== Proteome of mouse CCE embryonic stem cells lacking Lsd1, and Lsd1-null cells rescued with wild-type or catalytically inactive LSD1 ==

LSD1 (KDM1A) is a histone demethylase that removes mono- and dimethyl groups from histone H3 lysine 4. It also acts as a scaffold in repressive complexes, and in embryonic stem cells it helps stabilise the DNA methylation machinery DNMT1 and UHRF1. This study found that this stabilisation does not need LSD1's demethylase activity, contrary to the earlier view that LSD1 stabilises DNMT1 by demethylating it. Mouse CCE embryonic stem cells were compared as the parental wild type, a CRISPR-generated Lsd1 knockout, and the knockout re-expressing either wild-type LSD1 or an A540E/K662A mutant that lacks demethylase activity.

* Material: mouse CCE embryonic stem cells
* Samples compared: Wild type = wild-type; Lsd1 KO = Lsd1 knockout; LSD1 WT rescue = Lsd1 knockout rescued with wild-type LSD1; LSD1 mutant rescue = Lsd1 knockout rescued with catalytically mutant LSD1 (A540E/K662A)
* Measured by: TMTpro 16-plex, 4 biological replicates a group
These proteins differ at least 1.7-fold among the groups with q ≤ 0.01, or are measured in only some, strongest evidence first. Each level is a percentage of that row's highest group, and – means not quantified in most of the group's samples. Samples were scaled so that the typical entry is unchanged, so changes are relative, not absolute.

* Grb10 – Growth factor receptor-bound protein 10: Wild type = 33, Lsd1 KO = 100, LSD1 WT rescue = 30, LSD1 mutant rescue = 32
* Ptgr1 – Prostaglandin reductase 1: Wild type = 31, Lsd1 KO = 100, LSD1 WT rescue = 26, LSD1 mutant rescue = 30
* Idh1 – Isocitrate dehydrogenase [NADP] cytoplasmic: Wild type = 40, Lsd1 KO = 100, LSD1 WT rescue = 41, LSD1 mutant rescue = 45
* Smpdl3b – Acid sphingomyelinase-like phosphodiesterase 3b: Wild type = 34, Lsd1 KO = 100, LSD1 WT rescue = 31, LSD1 mutant rescue = 42
* Mypn – Myopalladin: Wild type = 30, Lsd1 KO = 100, LSD1 WT rescue = 31, LSD1 mutant rescue = 43
* P2rx3 – P2X purinoceptor 3: Wild type = 36, Lsd1 KO = 100, LSD1 WT rescue = 44, LSD1 mutant rescue = 50
* Calcoco2 – Calcium-binding and coiled-coil domain-containing protein 2: Wild type = 32, Lsd1 KO = 100, LSD1 WT rescue = 33, LSD1 mutant rescue = 38
* Anxa1 – Annexin A1: Wild type = 36, Lsd1 KO = 100, LSD1 WT rescue = 41, LSD1 mutant rescue = 46
* Cotl1 – Coactosin-like protein: Wild type = 100, Lsd1 KO = 38, LSD1 WT rescue = 100, LSD1 mutant rescue = 78
* Eps8 – Epidermal growth factor receptor kinase substrate 8: Wild type = 50, Lsd1 KO = 100, LSD1 WT rescue = 45, LSD1 mutant rescue = 55
* Rbm20 – RNA-binding protein 20: Wild type = 43, Lsd1 KO = 100, LSD1 WT rescue = 36, LSD1 mutant rescue = 31
* L3hypdh – Trans-L-3-hydroxyproline dehydratase: Wild type = 35, Lsd1 KO = 100, LSD1 WT rescue = 34, LSD1 mutant rescue = 34
* Ass1 – Argininosuccinate synthase: Wild type = 100, Lsd1 KO = 44, LSD1 WT rescue = 83, LSD1 mutant rescue = 59
* Fxyd6 – FXYD domain-containing ion transport regulator 6: Wild type = 42, Lsd1 KO = 100, LSD1 WT rescue = 42, LSD1 mutant rescue = 54
* Nek4 – Serine/threonine-protein kinase Nek4: Wild type = 81, Lsd1 KO = 37, LSD1 WT rescue = 88, LSD1 mutant rescue = 100
* Grhl2 – Grainyhead-like protein 2 homolog: Wild type = 31, Lsd1 KO = 100, LSD1 WT rescue = 24, LSD1 mutant rescue = 43
* Itgb5 – Integrin beta-5: Wild type = 47, Lsd1 KO = 100, LSD1 WT rescue = 45, LSD1 mutant rescue = 47
* Atp9a – Probable phospholipid-transporting ATPase IIA: Wild type = 40, Lsd1 KO = 100, LSD1 WT rescue = 41, LSD1 mutant rescue = 48
* Fabp5 – Fatty acid-binding protein 5: Wild type = 50, Lsd1 KO = 100, LSD1 WT rescue = 49, LSD1 mutant rescue = 55
* Nfkb1 – Nuclear factor NF-kappa-B p105 subunit: Wild type = 89, Lsd1 KO = 56, LSD1 WT rescue = 100, LSD1 mutant rescue = 78
* Mogs – Mannosyl-oligosaccharide glucosidase: Wild type = 89, Lsd1 KO = 49, LSD1 WT rescue = 100, LSD1 mutant rescue = 65
* Dnajc6 – Auxilin: Wild type = 56, Lsd1 KO = 100, LSD1 WT rescue = 59, LSD1 mutant rescue = 63
* Zscan4c – Zinc finger and SCAN domain containing protein 4C: Wild type = 24, Lsd1 KO = 100, LSD1 WT rescue = 43, LSD1 mutant rescue = 56
* Arhgdib – Rho GDP-dissociation inhibitor 2: Wild type = 33, Lsd1 KO = 100, LSD1 WT rescue = 26, LSD1 mutant rescue = 31
* Anxa3 – Annexin A3: Wild type = 46, Lsd1 KO = 100, LSD1 WT rescue = 43, LSD1 mutant rescue = 38
* Ldha – L-lactate dehydrogenase A chain: Wild type = 83, Lsd1 KO = 49, LSD1 WT rescue = 95, LSD1 mutant rescue = 100
* Rnf181 – E3 ubiquitin-protein ligase RNF181: Wild type = 100, Lsd1 KO = 51, LSD1 WT rescue = 91, LSD1 mutant rescue = 60
* Vwa5a – von Willebrand factor A domain-containing protein 5A: Wild type = 41, Lsd1 KO = 100, LSD1 WT rescue = 62, LSD1 mutant rescue = 55
* Rhox5 – Homeobox protein Rhox5: Wild type = 53, Lsd1 KO = 100, LSD1 WT rescue = 45, LSD1 mutant rescue = 49
* Apobec2 – C->U-editing enzyme APOBEC-2: Wild type = 100, Lsd1 KO = 52, LSD1 WT rescue = 92, LSD1 mutant rescue = 69
* Acyp2 – Acylphosphatase-2: Wild type = 56, Lsd1 KO = 100, LSD1 WT rescue = 53, LSD1 mutant rescue = 68
* Hmces – Abasic site processing protein HMCES: Wild type = 100, Lsd1 KO = 55, LSD1 WT rescue = 99, LSD1 mutant rescue = 85
* Nqo1 – NAD(P)H dehydrogenase [quinone] 1: Wild type = 61, Lsd1 KO = 100, LSD1 WT rescue = 58, LSD1 mutant rescue = 64
* Smyd3 – Histone-lysine N-methyltransferase SMYD3: Wild type = 54, Lsd1 KO = 100, LSD1 WT rescue = 56, LSD1 mutant rescue = 71
* Slc25a20 – Mitochondrial carnitine/acylcarnitine carrier protein: Wild type = 63, Lsd1 KO = 100, LSD1 WT rescue = 68, LSD1 mutant rescue = 55
* Tdh – L-threonine 3-dehydrogenase, mitochondrial: Wild type = 72, Lsd1 KO = 49, LSD1 WT rescue = 77, LSD1 mutant rescue = 100
* Tdrp – Testis development-related protein: Wild type = 56, Lsd1 KO = 100, LSD1 WT rescue = 60, LSD1 mutant rescue = 63
* Gcna – Germ cell nuclear acidic protein: Wild type = 55, Lsd1 KO = 79, LSD1 WT rescue = 47, LSD1 mutant rescue = 100
* Gldc – Glycine dehydrogenase (decarboxylating), mitochondrial: Wild type = 57, Lsd1 KO = 100, LSD1 WT rescue = 73, LSD1 mutant rescue = 96
* Zscan4f – Zinc finger and SCAN domain containing protein 4F: Wild type = 32, Lsd1 KO = 100, LSD1 WT rescue = 48, LSD1 mutant rescue = 60
* Castor1 – Cytosolic arginine sensor for mTORC1 subunit 1: Wild type = 92, Lsd1 KO = 47, LSD1 WT rescue = 100, LSD1 mutant rescue = 70
* Epcam – Epithelial cell adhesion molecule: Wild type = 49, Lsd1 KO = 100, LSD1 WT rescue = 50, LSD1 mutant rescue = 50
* Fhl1 – Four and a half LIM domains protein 1: Wild type = 48, Lsd1 KO = 100, LSD1 WT rescue = 48, LSD1 mutant rescue = 58
* Nos3 – Nitric oxide synthase 3: Wild type = 95, Lsd1 KO = 58, LSD1 WT rescue = 100, LSD1 mutant rescue = 88
* Mmrn2 – Multimerin-2: Wild type = 52, Lsd1 KO = 100, LSD1 WT rescue = 50, LSD1 mutant rescue = 52
* Gbx2 – Homeobox protein GBX-2: Wild type = 100, Lsd1 KO = 49, LSD1 WT rescue = 78, LSD1 mutant rescue = 68
* Eng – Endoglin: Wild type = 49, Lsd1 KO = 100, LSD1 WT rescue = 56, LSD1 mutant rescue = 49
* Bag3 – BAG family molecular chaperone regulator 3: Wild type = 49, Lsd1 KO = 100, LSD1 WT rescue = 54, LSD1 mutant rescue = 54
* Sncg – Gamma-synuclein: Wild type = 61, Lsd1 KO = 100, LSD1 WT rescue = 53, LSD1 mutant rescue = 50
* Bst2 – Bone marrow stromal antigen 2: Wild type = 52, Lsd1 KO = 100, LSD1 WT rescue = 53, LSD1 mutant rescue = 62
* Lamc2 – Laminin subunit gamma-2: Wild type = 58, Lsd1 KO = 100, LSD1 WT rescue = 58, LSD1 mutant rescue = 58
* Ckb – Creatine kinase B-type: Wild type = 87, Lsd1 KO = 100, LSD1 WT rescue = 67, LSD1 mutant rescue = 57
* Scd2 – Stearoyl-CoA desaturase 2: Wild type = 87, Lsd1 KO = 44, LSD1 WT rescue = 83, LSD1 mutant rescue = 100
* Upp1 – Uridine phosphorylase 1: Wild type = 89, Lsd1 KO = 51, LSD1 WT rescue = 100, LSD1 mutant rescue = 79
* Arhgap8 – Rho GTPase-activating protein 8: Wild type = 60, Lsd1 KO = 100, LSD1 WT rescue = 61, LSD1 mutant rescue = 56
* Alms1 – Centrosome-associated protein ALMS1: Wild type = 100, Lsd1 KO = 57, LSD1 WT rescue = 99, LSD1 mutant rescue = 66
* Rasip1 – Ras-interacting protein 1: Wild type = 45, Lsd1 KO = 100, LSD1 WT rescue = 53, LSD1 mutant rescue = 60
* Tesc – Calcineurin B homologous protein 3: Wild type = 70, Lsd1 KO = 100, LSD1 WT rescue = 64, LSD1 mutant rescue = 57
* S100a11 – Protein S100-A11: Wild type = 58, Lsd1 KO = 100, LSD1 WT rescue = 52, LSD1 mutant rescue = 52
* Ankrd10 – Ankyrin repeat domain-containing protein 10: Wild type = 100, Lsd1 KO = 52, LSD1 WT rescue = 79, LSD1 mutant rescue = 78
* Mme – Neprilysin: Wild type = 63, Lsd1 KO = 100, LSD1 WT rescue = 57, LSD1 mutant rescue = 62
* Slc2a1 – Solute carrier family 2, facilitated glucose transporter member 1: Wild type = 98, Lsd1 KO = 57, LSD1 WT rescue = 86, LSD1 mutant rescue = 100
* Myadm – Myeloid-associated differentiation marker: Wild type = 56, Lsd1 KO = 100, LSD1 WT rescue = 56, LSD1 mutant rescue = 66
* Myo6 – Unconventional myosin-VI: Wild type = 65, Lsd1 KO = 100, LSD1 WT rescue = 59, LSD1 mutant rescue = 55
* Tgm2 – Protein-glutamine gamma-glutamyltransferase 2: Wild type = 100, Lsd1 KO = 56, LSD1 WT rescue = 90, LSD1 mutant rescue = 76
* Hormad1 – HORMA domain-containing protein 1: Wild type = 54, Lsd1 KO = 96, LSD1 WT rescue = 54, LSD1 mutant rescue = 100
* Stk31 – Serine/threonine-protein kinase 31: Wild type = 58, Lsd1 KO = 100, LSD1 WT rescue = 62, LSD1 mutant rescue = 75
* Shroom3 – Protein Shroom3: Wild type = 62, Lsd1 KO = 100, LSD1 WT rescue = 70, LSD1 mutant rescue = 56

Most proteins that vary peak in the knockout and fall back close to wild-type levels when either wild-type or catalytically inactive LSD1 is restored. Grb10, Ptgr1 and Anxa1 follow this pattern, which points to an LSD1 function that does not need its enzymatic activity. Zscan4c, a marker of the 2-cell-like state that LSD1 normally represses in embryonic stem cells, rises in the knockout and returns only partly toward wild-type levels in the rescued lines; both rescue lines were derived from a single knockout clone.